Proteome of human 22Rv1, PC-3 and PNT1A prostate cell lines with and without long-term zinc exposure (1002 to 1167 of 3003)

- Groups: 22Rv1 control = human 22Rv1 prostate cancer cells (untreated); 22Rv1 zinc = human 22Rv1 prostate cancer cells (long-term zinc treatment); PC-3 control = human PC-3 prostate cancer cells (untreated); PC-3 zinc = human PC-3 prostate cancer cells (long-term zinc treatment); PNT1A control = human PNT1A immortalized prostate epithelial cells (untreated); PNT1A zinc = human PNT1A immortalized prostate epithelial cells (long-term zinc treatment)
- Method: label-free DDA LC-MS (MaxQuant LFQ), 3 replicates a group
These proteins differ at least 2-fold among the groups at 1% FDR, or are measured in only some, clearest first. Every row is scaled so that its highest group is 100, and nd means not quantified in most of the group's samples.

CDC27: 22Rv1 control = 37, 22Rv1 zinc = 22, PC-3 control = 59, PC-3 zinc = 44, PNT1A control = 100, PNT1A zinc = 90; PTGR1: 22Rv1 control = 45, 22Rv1 zinc = 54, PC-3 control = 32, PC-3 zinc = 33, PNT1A control = 87, PNT1A zinc = 100; GIT1: 22Rv1 control = 100, 22Rv1 zinc = 95, PC-3 control = 46, PC-3 zinc = 29, PNT1A control = 63, PNT1A zinc = 61; YJU2: 22Rv1 control = 14, 22Rv1 zinc = 19, PC-3 control = 10, PC-3 zinc = 21, PNT1A control = 100, PNT1A zinc = 40; COA3: 22Rv1 control = 100, 22Rv1 zinc = 95, PC-3 control = 35, PC-3 zinc = 26, PNT1A control = 51, PNT1A zinc = 57; ECT2: 22Rv1 control = 27, 22Rv1 zinc = 12, PC-3 control = 6, PC-3 zinc = nd, PNT1A control = 92, PNT1A zinc = 100; ARAP1: 22Rv1 control = 17, 22Rv1 zinc = 22, PC-3 control = 100, PC-3 zinc = 51, PNT1A control = 65, PNT1A zinc = 51; RAB13: 22Rv1 control = 79, 22Rv1 zinc = 100, PC-3 control = 33, PC-3 zinc = 37, PNT1A control = 27, PNT1A zinc = 39; GTF3C4: 22Rv1 control = 58, 22Rv1 zinc = 51, PC-3 control = 34, PC-3 zinc = 37, PNT1A control = 100, PNT1A zinc = 71; SPECC1: 22Rv1 control = 17, 22Rv1 zinc = nd, PC-3 control = 31, PC-3 zinc = 100, PNT1A control = 62, PNT1A zinc = 74; PITRM1: 22Rv1 control = 38, 22Rv1 zinc = 42, PC-3 control = 100, PC-3 zinc = 93, PNT1A control = 61, PNT1A zinc = 80; SH3BGRL3: 22Rv1 control = 24, 22Rv1 zinc = 29, PC-3 control = 100, PC-3 zinc = 44, PNT1A control = 17, PNT1A zinc = 26; ADPGK: 22Rv1 control = 32, 22Rv1 zinc = 41, PC-3 control = 52, PC-3 zinc = 37, PNT1A control = 100, PNT1A zinc = 95; MSMO1: 22Rv1 control = 55, 22Rv1 zinc = 100, PC-3 control = nd, PC-3 zinc = 16, PNT1A control = 45, PNT1A zinc = 38; KIF2C: 22Rv1 control = 11, 22Rv1 zinc = nd, PC-3 control = 6, PC-3 zinc = nd, PNT1A control = 46, PNT1A zinc = 100; MB: 22Rv1 control = 71, 22Rv1 zinc = 100, PC-3 control = nd, PC-3 zinc = 13, PNT1A control = nd, PNT1A zinc = nd; STMN1: 22Rv1 control = 100, 22Rv1 zinc = 49, PC-3 control = 46, PC-3 zinc = 16, PNT1A control = 81, PNT1A zinc = 71; AK2: 22Rv1 control = 79, 22Rv1 zinc = 100, PC-3 control = 60, PC-3 zinc = 48, PNT1A control = 34, PNT1A zinc = 31; HERC2: 22Rv1 control = 10, 22Rv1 zinc = 29, PC-3 control = 50, PC-3 zinc = 25, PNT1A control = 100, PNT1A zinc = 70; ABHD10: 22Rv1 control = 97, 22Rv1 zinc = 100, PC-3 control = 67, PC-3 zinc = 52, PNT1A control = 31, PNT1A zinc = 34; SNTB2: 22Rv1 control = 28, 22Rv1 zinc = 26, PC-3 control = 100, PC-3 zinc = 76, PNT1A control = 91, PNT1A zinc = 63; PLPP6: 22Rv1 control = 100, 22Rv1 zinc = 77, PC-3 control = 21, PC-3 zinc = nd, PNT1A control = 20, PNT1A zinc = 28.
TP53: 22Rv1 control = nd, 22Rv1 zinc = nd, PC-3 control = nd, PC-3 zinc = nd, PNT1A control = 100, PNT1A zinc = 22; TPMT: 22Rv1 control = 64, 22Rv1 zinc = 47, PC-3 control = 77, PC-3 zinc = 100, PNT1A control = 19, PNT1A zinc = 23; NARS2: 22Rv1 control = 47, 22Rv1 zinc = 69, PC-3 control = 100, PC-3 zinc = 79, PNT1A control = nd, PNT1A zinc = 18; STIM1: 22Rv1 control = 89, 22Rv1 zinc = 39, PC-3 control = 69, PC-3 zinc = 100, PNT1A control = 20, PNT1A zinc = 33; TMTC3: 22Rv1 control = 23, 22Rv1 zinc = 26, PC-3 control = 22, PC-3 zinc = 34, PNT1A control = 100, PNT1A zinc = 38; NDE1: 22Rv1 control = 34, 22Rv1 zinc = 24, PC-3 control = 43, PC-3 zinc = 39, PNT1A control = 100, PNT1A zinc = 99; GNPDA1: 22Rv1 control = 33, 22Rv1 zinc = 47, PC-3 control = 70, PC-3 zinc = 35, PNT1A control = 100, PNT1A zinc = 95; MDC1: 22Rv1 control = 100, 22Rv1 zinc = 82, PC-3 control = 29, PC-3 zinc = 30, PNT1A control = 44, PNT1A zinc = 40; FKBP4: 22Rv1 control = 91, 22Rv1 zinc = 100, PC-3 control = 43, PC-3 zinc = 48, PNT1A control = 30, PNT1A zinc = 48; ALAD: 22Rv1 control = 50, 22Rv1 zinc = 53, PC-3 control = 49, PC-3 zinc = 24, PNT1A control = 100, PNT1A zinc = 89; CHAF1B: 22Rv1 control = 38, 22Rv1 zinc = 28, PC-3 control = 22, PC-3 zinc = 27, PNT1A control = 100, PNT1A zinc = 78; CPPED1: 22Rv1 control = 30, 22Rv1 zinc = 31, PC-3 control = 24, PC-3 zinc = nd, PNT1A control = 70, PNT1A zinc = 100; UQCRB: 22Rv1 control = 88, 22Rv1 zinc = 100, PC-3 control = 28, PC-3 zinc = 50, PNT1A control = 49, PNT1A zinc = 40; TXNL1: 22Rv1 control = 71, 22Rv1 zinc = 69, PC-3 control = 100, PC-3 zinc = 78, PNT1A control = 38, PNT1A zinc = 35; GLS: 22Rv1 control = 44, 22Rv1 zinc = 32, PC-3 control = 85, PC-3 zinc = 100, PNT1A control = 32, PNT1A zinc = 51; MAPKAPK3: 22Rv1 control = 51, 22Rv1 zinc = 42, PC-3 control = 100, PC-3 zinc = 57, PNT1A control = 26, PNT1A zinc = 19; ASNS: 22Rv1 control = 37, 22Rv1 zinc = 100, PC-3 control = 45, PC-3 zinc = 58, PNT1A control = 13, PNT1A zinc = 7; CLMN: 22Rv1 control = 100, 22Rv1 zinc = 37, PC-3 control = nd, PC-3 zinc = nd, PNT1A control = 13, PNT1A zinc = 17; GSTM4/GSTM1: 22Rv1 control = 20, 22Rv1 zinc = 17, PC-3 control = 22, PC-3 zinc = 32, PNT1A control = 100, PNT1A zinc = 38; NAGK: 22Rv1 control = 42, 22Rv1 zinc = 34, PC-3 control = 56, PC-3 zinc = 100, PNT1A control = 77, PNT1A zinc = 82; CACYBP: 22Rv1 control = 85, 22Rv1 zinc = 100, PC-3 control = 37, PC-3 zinc = 33, PNT1A control = 39, PNT1A zinc = 57; GBE1: 22Rv1 control = 43, 22Rv1 zinc = 29, PC-3 control = 100, PC-3 zinc = 69, PNT1A control = 34, PNT1A zinc = 42.
MAN2B1: 22Rv1 control = 31, 22Rv1 zinc = 32, PC-3 control = 39, PC-3 zinc = 66, PNT1A control = 100, PNT1A zinc = 100; PSME2: 22Rv1 control = 36, 22Rv1 zinc = 39, PC-3 control = 49, PC-3 zinc = 41, PNT1A control = 93, PNT1A zinc = 100; SNX27: 22Rv1 control = 87, 22Rv1 zinc = 100, PC-3 control = 39, PC-3 zinc = 32, PNT1A control = 48, PNT1A zinc = 41; LRRC8E: 22Rv1 control = nd, 22Rv1 zinc = 17, PC-3 control = 100, PC-3 zinc = 83, PNT1A control = 16, PNT1A zinc = 21; UCHL5: 22Rv1 control = 100, 22Rv1 zinc = 95, PC-3 control = 47, PC-3 zinc = 53, PNT1A control = 39, PNT1A zinc = 52; P4HTM: 22Rv1 control = 62, 22Rv1 zinc = 100, PC-3 control = 23, PC-3 zinc = 28, PNT1A control = nd, PNT1A zinc = nd; ATP5PO: 22Rv1 control = 94, 22Rv1 zinc = 100, PC-3 control = 56, PC-3 zinc = 63, PNT1A control = 36, PNT1A zinc = 38; GARS1: 22Rv1 control = 39, 22Rv1 zinc = 69, PC-3 control = 62, PC-3 zinc = 100, PNT1A control = 26, PNT1A zinc = 29; AKT2: 22Rv1 control = 62, 22Rv1 zinc = 70, PC-3 control = 56, PC-3 zinc = 25, PNT1A control = 100, PNT1A zinc = 78; VDAC3: 22Rv1 control = 88, 22Rv1 zinc = 100, PC-3 control = 35, PC-3 zinc = 40, PNT1A control = 59, PNT1A zinc = 51; OGFR: 22Rv1 control = 38, 22Rv1 zinc = 46, PC-3 control = 64, PC-3 zinc = 83, PNT1A control = 86, PNT1A zinc = 100; PRKDC: 22Rv1 control = 82, 22Rv1 zinc = 76, PC-3 control = 36, PC-3 zinc = 100, PNT1A control = 72, PNT1A zinc = 69; AIP: 22Rv1 control = 36, 22Rv1 zinc = 28, PC-3 control = 100, PC-3 zinc = 80, PNT1A control = 88, PNT1A zinc = 83; DIS3L2: 22Rv1 control = 36, 22Rv1 zinc = 19, PC-3 control = 30, PC-3 zinc = 17, PNT1A control = 69, PNT1A zinc = 100; PRMT3: 22Rv1 control = 39, 22Rv1 zinc = 100, PC-3 control = 99, PC-3 zinc = 54, PNT1A control = 10, PNT1A zinc = 11; TIMM23/TIMM23B: 22Rv1 control = nd, 22Rv1 zinc = 18, PC-3 control = 88, PC-3 zinc = 40, PNT1A control = 65, PNT1A zinc = 100; PDCD6IP: 22Rv1 control = 76, 22Rv1 zinc = 69, PC-3 control = 100, PC-3 zinc = 70, PNT1A control = 35, PNT1A zinc = 37; MAP1B: 22Rv1 control = 85, 22Rv1 zinc = 27, PC-3 control = 72, PC-3 zinc = 39, PNT1A control = 88, PNT1A zinc = 100; TMED4: 22Rv1 control = 95, 22Rv1 zinc = 100, PC-3 control = 31, PC-3 zinc = 49, PNT1A control = 45, PNT1A zinc = 32; TRIR: 22Rv1 control = 39, 22Rv1 zinc = 29, PC-3 control = 35, PC-3 zinc = 45, PNT1A control = 100, PNT1A zinc = 60; BOLA1: 22Rv1 control = 35, 22Rv1 zinc = 100, PC-3 control = 12, PC-3 zinc = 5, PNT1A control = 7, PNT1A zinc = 7; IFT25: 22Rv1 control = 25, 22Rv1 zinc = 34, PC-3 control = 31, PC-3 zinc = 25, PNT1A control = 66, PNT1A zinc = 100.
PTDSS1: 22Rv1 control = 58, 22Rv1 zinc = 69, PC-3 control = 100, PC-3 zinc = 89, PNT1A control = 32, PNT1A zinc = 39; NT5E: 22Rv1 control = 7, 22Rv1 zinc = nd, PC-3 control = 78, PC-3 zinc = 32, PNT1A control = 68, PNT1A zinc = 100; PFKM: 22Rv1 control = 100, 22Rv1 zinc = 82, PC-3 control = 51, PC-3 zinc = 30, PNT1A control = 38, PNT1A zinc = 26; MAPRE1: 22Rv1 control = 39, 22Rv1 zinc = 34, PC-3 control = 72, PC-3 zinc = 57, PNT1A control = 96, PNT1A zinc = 100; ANTXR1: 22Rv1 control = 25, 22Rv1 zinc = 22, PC-3 control = 81, PC-3 zinc = 60, PNT1A control = 100, PNT1A zinc = 62; UBE2I: 22Rv1 control = 59, 22Rv1 zinc = 56, PC-3 control = 50, PC-3 zinc = 37, PNT1A control = 100, PNT1A zinc = 91; MRI1: 22Rv1 control = 100, 22Rv1 zinc = 92, PC-3 control = 78, PC-3 zinc = 31, PNT1A control = 58, PNT1A zinc = 57; FAM210A: 22Rv1 control = 18, 22Rv1 zinc = 24, PC-3 control = 54, PC-3 zinc = 100, PNT1A control = 15, PNT1A zinc = 18; FAM20B: 22Rv1 control = 64, 22Rv1 zinc = 100, PC-3 control = 18, PC-3 zinc = 25, PNT1A control = 48, PNT1A zinc = 40; UQCRC2: 22Rv1 control = 89, 22Rv1 zinc = 100, PC-3 control = 32, PC-3 zinc = 43, PNT1A control = 45, PNT1A zinc = 48; CBL: 22Rv1 control = 28, 22Rv1 zinc = 42, PC-3 control = 100, PC-3 zinc = 72, PNT1A control = 75, PNT1A zinc = 87; PDHX: 22Rv1 control = 70, 22Rv1 zinc = 100, PC-3 control = 60, PC-3 zinc = 59, PNT1A control = 30, PNT1A zinc = 37; PXMP4: 22Rv1 control = 100, 22Rv1 zinc = 88, PC-3 control = 24, PC-3 zinc = 17, PNT1A control = 30, PNT1A zinc = 39; SPINT1: 22Rv1 control = 18, 22Rv1 zinc = 100, PC-3 control = 10, PC-3 zinc = 21, PNT1A control = nd, PNT1A zinc = nd; TMA7/TMA7B: 22Rv1 control = 100, 22Rv1 zinc = 63, PC-3 control = 49, PC-3 zinc = 22, PNT1A control = 22, PNT1A zinc = 33; MTAP: 22Rv1 control = 59, 22Rv1 zinc = 62, PC-3 control = 100, PC-3 zinc = 63, PNT1A control = 29, PNT1A zinc = 39; CUL4B: 22Rv1 control = 46, 22Rv1 zinc = 35, PC-3 control = 50, PC-3 zinc = 36, PNT1A control = 74, PNT1A zinc = 100; CCDC93: 22Rv1 control = 22, 22Rv1 zinc = 20, PC-3 control = 43, PC-3 zinc = 57, PNT1A control = 100, PNT1A zinc = 45; EIF2S1: 22Rv1 control = 42, 22Rv1 zinc = 42, PC-3 control = 100, PC-3 zinc = 98, PNT1A control = 56, PNT1A zinc = 57; GRIPAP1: 22Rv1 control = 100, 22Rv1 zinc = 97, PC-3 control = 74, PC-3 zinc = 18, PNT1A control = 60, PNT1A zinc = 68; MMTAG2: 22Rv1 control = 100, 22Rv1 zinc = 69, PC-3 control = 24, PC-3 zinc = 30, PNT1A control = 22, PNT1A zinc = 22; EEF1D: 22Rv1 control = 37, 22Rv1 zinc = 49, PC-3 control = 100, PC-3 zinc = 90, PNT1A control = 73, PNT1A zinc = 66.
GLUL: 22Rv1 control = 33, 22Rv1 zinc = nd, PC-3 control = 100, PC-3 zinc = 26, PNT1A control = nd, PNT1A zinc = 22; BPNT2: 22Rv1 control = 54, 22Rv1 zinc = 100, PC-3 control = 25, PC-3 zinc = 21, PNT1A control = 43, PNT1A zinc = 36; TXNDC17: 22Rv1 control = 66, 22Rv1 zinc = 76, PC-3 control = 61, PC-3 zinc = 100, PNT1A control = 32, PNT1A zinc = 47; SPC25: 22Rv1 control = 25, 22Rv1 zinc = 24, PC-3 control = 12, PC-3 zinc = 31, PNT1A control = 25, PNT1A zinc = 100; YWHAE: 22Rv1 control = 56, 22Rv1 zinc = 52, PC-3 control = 38, PC-3 zinc = 60, PNT1A control = 78, PNT1A zinc = 100; YWHAZ: 22Rv1 control = 53, 22Rv1 zinc = 53, PC-3 control = 100, PC-3 zinc = 80, PNT1A control = 41, PNT1A zinc = 34; TPST1: 22Rv1 control = nd, 22Rv1 zinc = 16, PC-3 control = nd, PC-3 zinc = nd, PNT1A control = 100, PNT1A zinc = 96; CNDP2: 22Rv1 control = 96, 22Rv1 zinc = 91, PC-3 control = 67, PC-3 zinc = 100, PNT1A control = 34, PNT1A zinc = 47; CRK: 22Rv1 control = 33, 22Rv1 zinc = 37, PC-3 control = 43, PC-3 zinc = 50, PNT1A control = 64, PNT1A zinc = 100; HMCES: 22Rv1 control = 100, 22Rv1 zinc = 35, PC-3 control = 15, PC-3 zinc = 27, PNT1A control = 62, PNT1A zinc = 74; COLGALT1: 22Rv1 control = 29, 22Rv1 zinc = 43, PC-3 control = 55, PC-3 zinc = 43, PNT1A control = 100, PNT1A zinc = 54; OTUD4: 22Rv1 control = 27, 22Rv1 zinc = 28, PC-3 control = 100, PC-3 zinc = 90, PNT1A control = 90, PNT1A zinc = 57; RAP1GDS1: 22Rv1 control = 69, 22Rv1 zinc = 100, PC-3 control = 63, PC-3 zinc = 48, PNT1A control = 36, PNT1A zinc = 28; TSPAN15: 22Rv1 control = 34, 22Rv1 zinc = 22, PC-3 control = 60, PC-3 zinc = 100, PNT1A control = 40, PNT1A zinc = 41; RFC1: 22Rv1 control = 56, 22Rv1 zinc = 51, PC-3 control = 30, PC-3 zinc = 28, PNT1A control = 100, PNT1A zinc = 71; TMEM245: 22Rv1 control = 23, 22Rv1 zinc = 21, PC-3 control = 24, PC-3 zinc = 29, PNT1A control = 100, PNT1A zinc = 81; TMCO1: 22Rv1 control = 32, 22Rv1 zinc = 37, PC-3 control = 73, PC-3 zinc = 100, PNT1A control = 60, PNT1A zinc = 63; CYCS: 22Rv1 control = 58, 22Rv1 zinc = 46, PC-3 control = 64, PC-3 zinc = 100, PNT1A control = 29, PNT1A zinc = 31; IMPA1: 22Rv1 control = 55, 22Rv1 zinc = 52, PC-3 control = 100, PC-3 zinc = 56, PNT1A control = 29, PNT1A zinc = 34; KIF22: 22Rv1 control = 35, 22Rv1 zinc = 29, PC-3 control = 18, PC-3 zinc = 23, PNT1A control = 95, PNT1A zinc = 100; EPS8L2: 22Rv1 control = 55, 22Rv1 zinc = 52, PC-3 control = 45, PC-3 zinc = 100, PNT1A control = 23, PNT1A zinc = 38; TTC1: 22Rv1 control = 28, 22Rv1 zinc = 29, PC-3 control = 75, PC-3 zinc = 70, PNT1A control = 83, PNT1A zinc = 100.
STK39: 22Rv1 control = 100, 22Rv1 zinc = nd, PC-3 control = 31, PC-3 zinc = 35, PNT1A control = 17, PNT1A zinc = 23; FUBP1: 22Rv1 control = 66, 22Rv1 zinc = 52, PC-3 control = 30, PC-3 zinc = 48, PNT1A control = 100, PNT1A zinc = 90; IPO5: 22Rv1 control = 34, 22Rv1 zinc = 42, PC-3 control = 100, PC-3 zinc = 58, PNT1A control = 45, PNT1A zinc = 35; CD55: 22Rv1 control = nd, 22Rv1 zinc = nd, PC-3 control = 100, PC-3 zinc = 15, PNT1A control = 7, PNT1A zinc = nd; FBXO22: 22Rv1 control = 100, 22Rv1 zinc = 54, PC-3 control = 29, PC-3 zinc = 27, PNT1A control = 94, PNT1A zinc = 98; UQCRC1: 22Rv1 control = 86, 22Rv1 zinc = 100, PC-3 control = 35, PC-3 zinc = 43, PNT1A control = 46, PNT1A zinc = 46; PAFAH1B1: 22Rv1 control = 37, 22Rv1 zinc = 48, PC-3 control = 41, PC-3 zinc = 65, PNT1A control = 84, PNT1A zinc = 100; GNL3: 22Rv1 control = 71, 22Rv1 zinc = 93, PC-3 control = 100, PC-3 zinc = 92, PNT1A control = 27, PNT1A zinc = 29; TCIRG1: 22Rv1 control = 18, 22Rv1 zinc = 17, PC-3 control = 100, PC-3 zinc = 38, PNT1A control = 21, PNT1A zinc = 15; PPFIBP1: 22Rv1 control = 40, 22Rv1 zinc = 28, PC-3 control = 79, PC-3 zinc = 100, PNT1A control = 65, PNT1A zinc = 48; RPS6KA3: 22Rv1 control = 36, 22Rv1 zinc = 34, PC-3 control = 100, PC-3 zinc = 76, PNT1A control = 62, PNT1A zinc = 49; KANK2: 22Rv1 control = 17, 22Rv1 zinc = 15, PC-3 control = 74, PC-3 zinc = 100, PNT1A control = 54, PNT1A zinc = 51; ARHGAP1: 22Rv1 control = 71, 22Rv1 zinc = 100, PC-3 control = 70, PC-3 zinc = 73, PNT1A control = 34, PNT1A zinc = 43; CGN: 22Rv1 control = 100, 22Rv1 zinc = 37, PC-3 control = 7, PC-3 zinc = 52, PNT1A control = 11, PNT1A zinc = 9; IKBIP: 22Rv1 control = nd, 22Rv1 zinc = nd, PC-3 control = 82, PC-3 zinc = 33, PNT1A control = 70, PNT1A zinc = 100; CPT2: 22Rv1 control = 96, 22Rv1 zinc = 100, PC-3 control = 36, PC-3 zinc = 46, PNT1A control = 35, PNT1A zinc = 43; NPDC1: 22Rv1 control = 18, 22Rv1 zinc = 100, PC-3 control = nd, PC-3 zinc = 12, PNT1A control = nd, PNT1A zinc = nd; VAT1: 22Rv1 control = 40, 22Rv1 zinc = 32, PC-3 control = 100, PC-3 zinc = 98, PNT1A control = 80, PNT1A zinc = 57; MLEC: 22Rv1 control = 100, 22Rv1 zinc = 98, PC-3 control = 78, PC-3 zinc = 84, PNT1A control = 39, PNT1A zinc = 44; HM13: 22Rv1 control = 35, 22Rv1 zinc = 27, PC-3 control = 70, PC-3 zinc = 100, PNT1A control = 29, PNT1A zinc = 62; BSG: 22Rv1 control = 47, 22Rv1 zinc = 36, PC-3 control = 100, PC-3 zinc = 96, PNT1A control = 93, PNT1A zinc = 93; ATL1: 22Rv1 control = 21, 22Rv1 zinc = nd, PC-3 control = nd, PC-3 zinc = 46, PNT1A control = 100, PNT1A zinc = 76.
RFC4: 22Rv1 control = 61, 22Rv1 zinc = 55, PC-3 control = 36, PC-3 zinc = 30, PNT1A control = 100, PNT1A zinc = 89; DBT: 22Rv1 control = 100, 22Rv1 zinc = 92, PC-3 control = 35, PC-3 zinc = 57, PNT1A control = 32, PNT1A zinc = 35; THEM4: 22Rv1 control = 100, 22Rv1 zinc = 93, PC-3 control = 27, PC-3 zinc = 29, PNT1A control = nd, PNT1A zinc = nd; NRBP2: 22Rv1 control = 100, 22Rv1 zinc = 65, PC-3 control = 24, PC-3 zinc = nd, PNT1A control = nd, PNT1A zinc = 14; ALDH5A1: 22Rv1 control = 75, 22Rv1 zinc = 100, PC-3 control = 31, PC-3 zinc = 37, PNT1A control = 30, PNT1A zinc = 50; LBR: 22Rv1 control = 85, 22Rv1 zinc = 98, PC-3 control = 30, PC-3 zinc = 31, PNT1A control = 67, PNT1A zinc = 100; NSFL1C: 22Rv1 control = 40, 22Rv1 zinc = 37, PC-3 control = 100, PC-3 zinc = 71, PNT1A control = 43, PNT1A zinc = 61; MCFD2: 22Rv1 control = 19, 22Rv1 zinc = 23, PC-3 control = 77, PC-3 zinc = 100, PNT1A control = 67, PNT1A zinc = 42; TMEM41B: 22Rv1 control = 35, 22Rv1 zinc = 26, PC-3 control = 100, PC-3 zinc = 77, PNT1A control = 10, PNT1A zinc = 10; RRP9: 22Rv1 control = 85, 22Rv1 zinc = 76, PC-3 control = 100, PC-3 zinc = 91, PNT1A control = 22, PNT1A zinc = 41; RAPGEF6: 22Rv1 control = 13, 22Rv1 zinc = nd, PC-3 control = 23, PC-3 zinc = 16, PNT1A control = 43, PNT1A zinc = 100; CMAS: 22Rv1 control = 61, 22Rv1 zinc = 100, PC-3 control = 50, PC-3 zinc = 57, PNT1A control = 28, PNT1A zinc = 32; STX12: 22Rv1 control = 58, 22Rv1 zinc = 100, PC-3 control = 51, PC-3 zinc = 37, PNT1A control = 28, PNT1A zinc = 39; SEC31A: 22Rv1 control = 49, 22Rv1 zinc = 37, PC-3 control = 85, PC-3 zinc = 100, PNT1A control = 80, PNT1A zinc = 60; AP1S1: 22Rv1 control = 100, 22Rv1 zinc = 93, PC-3 control = 26, PC-3 zinc = 34, PNT1A control = 71, PNT1A zinc = 67; BACC1: 22Rv1 control = 17, 22Rv1 zinc = 22, PC-3 control = 28, PC-3 zinc = 33, PNT1A control = 65, PNT1A zinc = 100; CISD2: 22Rv1 control = 100, 22Rv1 zinc = 97, PC-3 control = 55, PC-3 zinc = 38, PNT1A control = 95, PNT1A zinc = 52; PRDX1: 22Rv1 control = 45, 22Rv1 zinc = 36, PC-3 control = 100, PC-3 zinc = 53, PNT1A control = 62, PNT1A zinc = 86; CTBP1: 22Rv1 control = 50, 22Rv1 zinc = 46, PC-3 control = 40, PC-3 zinc = 35, PNT1A control = 100, PNT1A zinc = 63; PSIP1: 22Rv1 control = 65, 22Rv1 zinc = 68, PC-3 control = 38, PC-3 zinc = 29, PNT1A control = 100, PNT1A zinc = 73; PNP: 22Rv1 control = 64, 22Rv1 zinc = 45, PC-3 control = 100, PC-3 zinc = 42, PNT1A control = 38, PNT1A zinc = 52; NAT10: 22Rv1 control = 57, 22Rv1 zinc = 50, PC-3 control = 100, PC-3 zinc = 79, PNT1A control = 37, PNT1A zinc = 43.
PIP4K2A: 22Rv1 control = 22, 22Rv1 zinc = 22, PC-3 control = 100, PC-3 zinc = 43, PNT1A control = 33, PNT1A zinc = 36; GNS: 22Rv1 control = 80, 22Rv1 zinc = 100, PC-3 control = 32, PC-3 zinc = 65, PNT1A control = 85, PNT1A zinc = 90; OCC1: 22Rv1 control = 18, 22Rv1 zinc = 27, PC-3 control = 56, PC-3 zinc = 59, PNT1A control = 87, PNT1A zinc = 100; RAD23A: 22Rv1 control = 31, 22Rv1 zinc = 32, PC-3 control = 40, PC-3 zinc = 41, PNT1A control = 100, PNT1A zinc = 66; PPP2R2A: 22Rv1 control = 100, 22Rv1 zinc = 89, PC-3 control = 46, PC-3 zinc = 66, PNT1A control = 43, PNT1A zinc = 39; THAP12: 22Rv1 control = 35, 22Rv1 zinc = 21, PC-3 control = 100, PC-3 zinc = 81, PNT1A control = 23, PNT1A zinc = 28; MFGE8: 22Rv1 control = 13, 22Rv1 zinc = 20, PC-3 control = 18, PC-3 zinc = nd, PNT1A control = 100, PNT1A zinc = 49; AUP1: 22Rv1 control = 29, 22Rv1 zinc = 35, PC-3 control = 86, PC-3 zinc = 100, PNT1A control = 47, PNT1A zinc = 54; NCK1: 22Rv1 control = 27, 22Rv1 zinc = 25, PC-3 control = 41, PC-3 zinc = 48, PNT1A control = 100, PNT1A zinc = 67; REPIN1: 22Rv1 control = 100, 22Rv1 zinc = 73, PC-3 control = 30, PC-3 zinc = 60, PNT1A control = 28, PNT1A zinc = 23; GINS2: 22Rv1 control = 53, 22Rv1 zinc = 48, PC-3 control = 21, PC-3 zinc = 24, PNT1A control = 95, PNT1A zinc = 100; SH3BP4: 22Rv1 control = nd, 22Rv1 zinc = nd, PC-3 control = 14, PC-3 zinc = nd, PNT1A control = 32, PNT1A zinc = 100.